## Tyrosine phosphorylation in human K562 leukemia cells and an imatinib-resistant K562 subline, with and without imatinib

Phosphotyrosine peptides were captured with an engineered SH2 'superbinder' domain from parental K562 chronic myeloid leukemia cells and from an imatinib-resistant subline. Each line was profiled untreated or in imatinib. K562 depends on the BCR-ABL tyrosine kinase, whose activity imatinib blocks. The resistant line was selected over six months in rising imatinib concentrations and is cross-resistant to later BCR-ABL inhibitors.

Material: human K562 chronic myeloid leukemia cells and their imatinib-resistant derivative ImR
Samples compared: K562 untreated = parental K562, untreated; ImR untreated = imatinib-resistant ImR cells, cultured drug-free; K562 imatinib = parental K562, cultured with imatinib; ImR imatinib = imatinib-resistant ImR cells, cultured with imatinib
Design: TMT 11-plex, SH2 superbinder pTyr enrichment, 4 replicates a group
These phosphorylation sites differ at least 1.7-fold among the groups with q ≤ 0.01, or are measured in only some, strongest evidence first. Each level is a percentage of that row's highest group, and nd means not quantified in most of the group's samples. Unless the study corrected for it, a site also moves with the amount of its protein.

RDH10 Y126 – Retinol dehydrogenase 10 [Q8IZV5] | K562 untreated = 2, ImR untreated = 100, K562 imatinib = 4, ImR imatinib = 68
SH2D2A Y260 – SH2 domain-containing protein 2A [Q9NP31] | K562 untreated = 12, ImR untreated = 100, K562 imatinib = 3, ImR imatinib = 57
STAT5A Y682 – Signal transducer and activator of transcription 5A [P42229] | K562 untreated = 100, ImR untreated = 38, K562 imatinib = 6, ImR imatinib = 5
GAB2 Y643 – GRB2-associated-binding protein 2 [Q9UQC2] | K562 untreated = 100, ImR untreated = 9, K562 imatinib = 28, ImR imatinib = 6
MCM7 Y600 – DNA replication licensing factor MCM7 [P33993] | K562 untreated = 6, ImR untreated = 100, K562 imatinib = 16, ImR imatinib = 80
FYB1 Y571 – FYN-binding protein 1 [O15117] | K562 untreated = 100, ImR untreated = 5, K562 imatinib = 63, ImR imatinib = 7
SH2D2A Y216 – SH2 domain-containing protein 2A [Q9NP31] | K562 untreated = 16, ImR untreated = 100, K562 imatinib = 8, ImR imatinib = 76
STAT5A Y694 – Signal transducer and activator of transcription 5A [P42229] | K562 untreated = 100, ImR untreated = 29, K562 imatinib = 8, ImR imatinib = 8
CBLB Y763 – E3 ubiquitin-protein ligase CBL-B [Q13191] | K562 untreated = 33, ImR untreated = 100, K562 imatinib = 7, ImR imatinib = 60
GAB2 Y266 – GRB2-associated-binding protein 2 [Q9UQC2] | K562 untreated = 100, ImR untreated = 10, K562 imatinib = 87, ImR imatinib = 10
PRAG1 Y413 – Inactive tyrosine-protein kinase PRAG1 [Q86YV5] | K562 untreated = 100, ImR untreated = 18, K562 imatinib = 27, ImR imatinib = 10
ABL1 Y264 – Tyrosine-protein kinase ABL1 [P00519] | K562 untreated = 100, ImR untreated = 47, K562 imatinib = 7, ImR imatinib = 21
SIGLEC6 Y446 – Sialic acid-binding Ig-like lectin 6 [O43699] | K562 untreated = 100, ImR untreated = 11, K562 imatinib = 86, ImR imatinib = 13
SIGLEC10 Y691 – Sialic acid-binding Ig-like lectin 10 [Q96LC7] | K562 untreated = 100, ImR untreated = 10, K562 imatinib = 83, ImR imatinib = 9
VIM Y117 – Vimentin [P08670] | K562 untreated = 100, ImR untreated = 20, K562 imatinib = 20, ImR imatinib = 9
EPHB6 Y669 – Ephrin type-B receptor 6 [O15197] | K562 untreated = 12, ImR untreated = 100, K562 imatinib = 15, ImR imatinib = 91
CD84 Y316 – SLAM family member 5 [Q9UIB8] | K562 untreated = 92, ImR untreated = 18, K562 imatinib = 100, ImR imatinib = 30
MAPK1 T185 – Mitogen-activated protein kinase 1 [P28482] | K562 untreated = 100, ImR untreated = 80, K562 imatinib = 12, ImR imatinib = 56
BCR Y598 – Breakpoint cluster region protein [P11274] | K562 untreated = 100, ImR untreated = 64, K562 imatinib = 16, ImR imatinib = 20
TJP2 Y1118 – Tight junction protein 2 [Q9UDY2] | K562 untreated = 30, ImR untreated = 100, K562 imatinib = 14, ImR imatinib = 54
PTPN11 Y542 – Tyrosine-protein phosphatase non-receptor type 11 [Q06124] | K562 untreated = 100, ImR untreated = 28, K562 imatinib = 21, ImR imatinib = 18
ARAP3 Y319 – Arf-GAP with Rho-GAP domain, ANK repeat and PH domain-containing protein 3 [Q8WWN8] | K562 untreated = 100, ImR untreated = 34, K562 imatinib = 16, ImR imatinib = 24
DOCK11 Y57 – Dedicator of cytokinesis protein 11 [Q5JSL3] | K562 untreated = 100, ImR untreated = 42, K562 imatinib = 16, ImR imatinib = 16
TTYH2 Y494 – Protein tweety homolog 2 [Q9BSA4] | K562 untreated = 21, ImR untreated = 100, K562 imatinib = 26, ImR imatinib = 94
EIF4A3 Y202 – Eukaryotic initiation factor 4A-III [P38919] | K562 untreated = 23, ImR untreated = 100, K562 imatinib = 16, ImR imatinib = 64
PLCG1 Y1253 – 1-phosphatidylinositol 4,5-bisphosphate phosphodiesterase gamma-1 [P19174] | K562 untreated = 100, ImR untreated = 91, K562 imatinib = 17, ImR imatinib = 85
PLCG1 Y771 – 1-phosphatidylinositol 4,5-bisphosphate phosphodiesterase gamma-1 [P19174] | K562 untreated = 30, ImR untreated = 100, K562 imatinib = 22, ImR imatinib = 77
LYN Y397 – Tyrosine-protein kinase Lyn [P07948] | K562 untreated = 100, ImR untreated = 24, K562 imatinib = 77, ImR imatinib = 20
CRK Y251 – Adapter molecule crk [P46108] | K562 untreated = 100, ImR untreated = 53, K562 imatinib = 16, ImR imatinib = 31
CD2AP Y361 – CD2-associated protein [Q9Y5K6] | K562 untreated = 100, ImR untreated = 73, K562 imatinib = 20, ImR imatinib = 50
IQGAP2 Y580 – Ras GTPase-activating-like protein IQGAP2 [Q13576] | K562 untreated = 100, ImR untreated = 60, K562 imatinib = 17, ImR imatinib = 32
GAB1 Y659 – GRB2-associated-binding protein 1 [Q13480] | K562 untreated = 95, ImR untreated = 100, K562 imatinib = 26, ImR imatinib = 79
MPZL1 Y263 – Myelin protein zero-like protein 1 [O95297] | K562 untreated = 100, ImR untreated = 27, K562 imatinib = 78, ImR imatinib = 38
GAB3 Y560 – GRB2-associated-binding protein 3 [Q8WWW8] | K562 untreated = 100, ImR untreated = 38, K562 imatinib = 22, ImR imatinib = 30
VIM Y30 – Vimentin [P08670] | K562 untreated = 100, ImR untreated = 22, K562 imatinib = 78, ImR imatinib = 25
ABL1 Y115 – Tyrosine-protein kinase ABL1 [P00519] | K562 untreated = 100, ImR untreated = 46, K562 imatinib = 14, ImR imatinib = 24
ABL1 Y393 – Tyrosine-protein kinase ABL1 [P00519] | K562 untreated = 100, ImR untreated = 63, K562 imatinib = 24, ImR imatinib = 25
GART Y348 – Trifunctional purine biosynthetic protein adenosine-3 [P22102] | K562 untreated = 32, ImR untreated = 100, K562 imatinib = 24, ImR imatinib = 68
LYN Y194 – Tyrosine-protein kinase Lyn [P07948] | K562 untreated = 100, ImR untreated = 34, K562 imatinib = 80, ImR imatinib = 22
ANKS1A Y455 – Ankyrin repeat and SAM domain-containing protein 1A [Q92625] | K562 untreated = 24, ImR untreated = 100, K562 imatinib = 21, ImR imatinib = 65
RRM1 Y232 – Ribonucleoside-diphosphate reductase large subunit [P23921] | K562 untreated = 57, ImR untreated = 65, K562 imatinib = 21, ImR imatinib = 100
INPPL1 Y831 – Phosphatidylinositol 3,4,5-trisphosphate 5-phosphatase 2 [O15357] | K562 untreated = 100, ImR untreated = 50, K562 imatinib = 48, ImR imatinib = 19
SH2B3 Y572 – SH2B adapter protein 3 [Q9UQQ2] | K562 untreated = 20, ImR untreated = 100, K562 imatinib = 18, ImR imatinib = 36
EIF3A Y72 – Eukaryotic translation initiation factor 3 subunit A [Q14152] | K562 untreated = 37, ImR untreated = 100, K562 imatinib = 28, ImR imatinib = 68
PTPN11 Y580 – Tyrosine-protein phosphatase non-receptor type 11 [Q06124] | K562 untreated = 100, ImR untreated = 37, K562 imatinib = 28, ImR imatinib = 32
CASS4 Y231 – Cas scaffolding protein family member 4 [Q9NQ75] | K562 untreated = 68, ImR untreated = 100, K562 imatinib = 20, ImR imatinib = 39
AXL Y703 – Tyrosine-protein kinase receptor UFO [P30530] | K562 untreated = 18, ImR untreated = 100, K562 imatinib = 36, ImR imatinib = 76
ABL1 Y185 – Tyrosine-protein kinase ABL1 [P00519] | K562 untreated = 100, ImR untreated = 45, K562 imatinib = 56, ImR imatinib = 22
CRKL Y251 – Crk-like protein [P46109] | K562 untreated = 100, ImR untreated = 63, K562 imatinib = 24, ImR imatinib = 39
INPPL1 Y886 – Phosphatidylinositol 3,4,5-trisphosphate 5-phosphatase 2 [O15357] | K562 untreated = 100, ImR untreated = 44, K562 imatinib = 27, ImR imatinib = 34
PSMC1 Y25 – 26S proteasome regulatory subunit 4 [P62191] | K562 untreated = 86, ImR untreated = 100, K562 imatinib = 26, ImR imatinib = 31
AHNAK Y715 – Neuroblast differentiation-associated protein AHNAK [Q09666] | K562 untreated = 100, ImR untreated = 45, K562 imatinib = 26, ImR imatinib = 31
ARHGEF10 Y1307 – Rho guanine nucleotide exchange factor 10 [O15013] | K562 untreated = 28, ImR untreated = 35, K562 imatinib = 22, ImR imatinib = 100
CDK1 Y15 – Cyclin-dependent kinase 1 [P06493] | K562 untreated = 61, ImR untreated = 100, K562 imatinib = 27, ImR imatinib = 100
EPB41 Y660 – Protein 4.1 [P11171] | K562 untreated = 94, ImR untreated = 23, K562 imatinib = 100, ImR imatinib = 31
PTPN11 Y63 – Tyrosine-protein phosphatase non-receptor type 11 [Q06124] | K562 untreated = 77, ImR untreated = 41, K562 imatinib = 100, ImR imatinib = 24
CLTC Y899 – Clathrin heavy chain 1 [Q00610] | K562 untreated = 100, ImR untreated = 50, K562 imatinib = 82, ImR imatinib = 31
DCP1B Y191 – mRNA-decapping enzyme 1B [Q8IZD4] | K562 untreated = 71, ImR untreated = 100, K562 imatinib = 29, ImR imatinib = 63
HSP90AB1 Y484 – Heat shock protein HSP 90-beta [P08238] | K562 untreated = 40, ImR untreated = 100, K562 imatinib = 29, ImR imatinib = 67
INPPL1 Y190 – Phosphatidylinositol 3,4,5-trisphosphate 5-phosphatase 2 [O15357] | K562 untreated = 100, ImR untreated = 56, K562 imatinib = 50, ImR imatinib = 28
SSBP1 Y73 – Single-stranded DNA-binding protein, mitochondrial [Q04837] | K562 untreated = 19, ImR untreated = 100, K562 imatinib = 41, ImR imatinib = 82
BAIAP2L1 Y274 – BAR/IMD domain-containing adapter protein 2-like 1 [Q9UHR4] | K562 untreated = 100, ImR untreated = 19, K562 imatinib = 63, ImR imatinib = 52
BCR Y644 – Breakpoint cluster region protein [P11274] | K562 untreated = 100, ImR untreated = 39, K562 imatinib = 23, ImR imatinib = 25
ABI1 Y23 – Abl interactor 1 [Q8IZP0] | K562 untreated = 100, ImR untreated = 61, K562 imatinib = 47, ImR imatinib = 21
FCGR2A Y288 – Low affinity immunoglobulin gamma Fc region receptor II-a [P12318] | K562 untreated = 100, ImR untreated = 50, K562 imatinib = 86, ImR imatinib = 32
PALS1 Y243 – Protein PALS1 [Q8N3R9] | K562 untreated = 42, ImR untreated = 100, K562 imatinib = 40, ImR imatinib = 83
AXL Y866 – Tyrosine-protein kinase receptor UFO [P30530] | K562 untreated = 29, ImR untreated = 86, K562 imatinib = 37, ImR imatinib = 100
PABPC1 Y364 – Polyadenylate-binding protein 1 [P11940] | K562 untreated = 100, ImR untreated = 98, K562 imatinib = 27, ImR imatinib = 44
RAB7A Y183 – Ras-related protein Rab-7a [P51149] | K562 untreated = 35, ImR untreated = 82, K562 imatinib = 36, ImR imatinib = 100
ARHGAP35 Y1105 – Rho GTPase-activating protein 35 [Q9NRY4] | K562 untreated = 100, ImR untreated = 80, K562 imatinib = 26, ImR imatinib = 58
MAPK14 Y182 – Mitogen-activated protein kinase 14 [Q16539] | K562 untreated = 25, ImR untreated = 100, K562 imatinib = 54, ImR imatinib = 82
CDK1 T14 – Cyclin-dependent kinase 1 [P06493] | K562 untreated = 75, ImR untreated = 87, K562 imatinib = 33, ImR imatinib = 100
CASS4 Y329 – Cas scaffolding protein family member 4 [Q9NQ75] | K562 untreated = 74, ImR untreated = 100, K562 imatinib = 33, ImR imatinib = 63
PPP1R18 Y230 – Phostensin [Q6NYC8] | K562 untreated = 100, ImR untreated = 78, K562 imatinib = 37, ImR imatinib = 32
AHNAK Y1469 – Neuroblast differentiation-associated protein AHNAK [Q09666] | K562 untreated = 100, ImR untreated = 49, K562 imatinib = 37, ImR imatinib = 38
SLAMF6 Y309 – SLAM family member 6 [Q96DU3] | K562 untreated = 75, ImR untreated = 34, K562 imatinib = 100, ImR imatinib = 32
PABPC1 Y194 – Polyadenylate-binding protein 1 [P11940] | K562 untreated = 29, ImR untreated = 90, K562 imatinib = 50, ImR imatinib = 100
BCR Y852 – Breakpoint cluster region protein [P11274] | K562 untreated = 100, ImR untreated = 74, K562 imatinib = 36, ImR imatinib = 35
ALDOA Y3 – Fructose-bisphosphate aldolase A [P04075] | K562 untreated = 100, ImR untreated = 46, K562 imatinib = 33, ImR imatinib = 32
SNRNP70 Y126 – U1 small nuclear ribonucleoprotein 70 kDa [P08621] | K562 untreated = 92, ImR untreated = 51, K562 imatinib = 100, ImR imatinib = 31
CSNK2A2 Y13 – Casein kinase II subunit alpha' [P19784] | K562 untreated = 83, ImR untreated = 100, K562 imatinib = 31, ImR imatinib = 94
G6PD Y401 – Glucose-6-phosphate 1-dehydrogenase [P11413] | K562 untreated = 100, ImR untreated = 45, K562 imatinib = 86, ImR imatinib = 36
SHC1 Y427 – SHC-transforming protein 1 [P29353] | K562 untreated = 100, ImR untreated = 59, K562 imatinib = 36, ImR imatinib = 41
FLOT1 Y223 – Flotillin-1 [O75955] | K562 untreated = 35, ImR untreated = 82, K562 imatinib = 42, ImR imatinib = 100
RABL6 Y726 – Rab-like protein 6 [Q3YEC7] | K562 untreated = 38, ImR untreated = 37, K562 imatinib = 82, ImR imatinib = 100
PEAK1 Y531 – Inactive tyrosine-protein kinase PEAK1 [Q9H792] | K562 untreated = 51, ImR untreated = 100, K562 imatinib = 36, ImR imatinib = 76
PRP4K Y849 – Serine/threonine-protein kinase PRP4 homolog [Q13523] | K562 untreated = 44, ImR untreated = 69, K562 imatinib = 100, ImR imatinib = 38
SARG Y132 – Specifically androgen-regulated gene protein [Q9BW04] | K562 untreated = 40, ImR untreated = 100, K562 imatinib = 69, ImR imatinib = 91
CLTC Y1096 – Clathrin heavy chain 1 [Q00610] | K562 untreated = 97, ImR untreated = 56, K562 imatinib = 100, ImR imatinib = 41
WASL Y256 – Actin nucleation-promoting factor WASL [O00401] | K562 untreated = 100, ImR untreated = 60, K562 imatinib = 88, ImR imatinib = 41
GDI2 Y442 – Rab GDP dissociation inhibitor beta [P50395] | K562 untreated = 42, ImR untreated = 42, K562 imatinib = 69, ImR imatinib = 100
LDHB Y240 – L-lactate dehydrogenase B chain [P07195] | K562 untreated = 100, ImR untreated = 91, K562 imatinib = 45, ImR imatinib = 73
ITSN2 Y968 – Intersectin-2 [Q9NZM3] | K562 untreated = 100, ImR untreated = 59, K562 imatinib = 71, ImR imatinib = 44
CASS4 Y244 – Cas scaffolding protein family member 4 [Q9NQ75] | K562 untreated = 71, ImR untreated = 100, K562 imatinib = 44, ImR imatinib = 68
CTTN S418 – Src substrate cortactin [Q14247] | K562 untreated = 100, ImR untreated = 85, K562 imatinib = 43, ImR imatinib = 89
RAB11A Y8 – Ras-related protein Rab-11A [P62491] | K562 untreated = 100, ImR untreated = 54, K562 imatinib = 45, ImR imatinib = 83
TEC Y519 – Tyrosine-protein kinase Tec [P42680] | K562 untreated = 74, ImR untreated = 52, K562 imatinib = 100, ImR imatinib = 48
HSP90AB1 Y56 – Heat shock protein HSP 90-beta [P08238] | K562 untreated = 56, ImR untreated = 100, K562 imatinib = 46, ImR imatinib = 89
PKP3 Y176 – Plakophilin-3 [Q9Y446] | K562 untreated = 100, ImR untreated = 54, K562 imatinib = 60, ImR imatinib = 52
RICTOR Y1330 – Rapamycin-insensitive companion of mTOR [Q6R327] | K562 untreated = 100, ImR untreated = 82, K562 imatinib = 58, ImR imatinib = 50

Sites on BCR-ABL itself (ABL1 Y264, BCR Y598) and on its downstream effector STAT5A (Y694, Y682) are highest in untreated parental cells and drop sharply with imatinib. In the resistant cells these sites are lower even without drug. Sites on SH2D2A, CBLB and EPHB6 are instead highest in the resistant line. These are phosphosite levels, not adjusted for changes in the amount of each protein. The replicates are technical replicates, not independent cultures.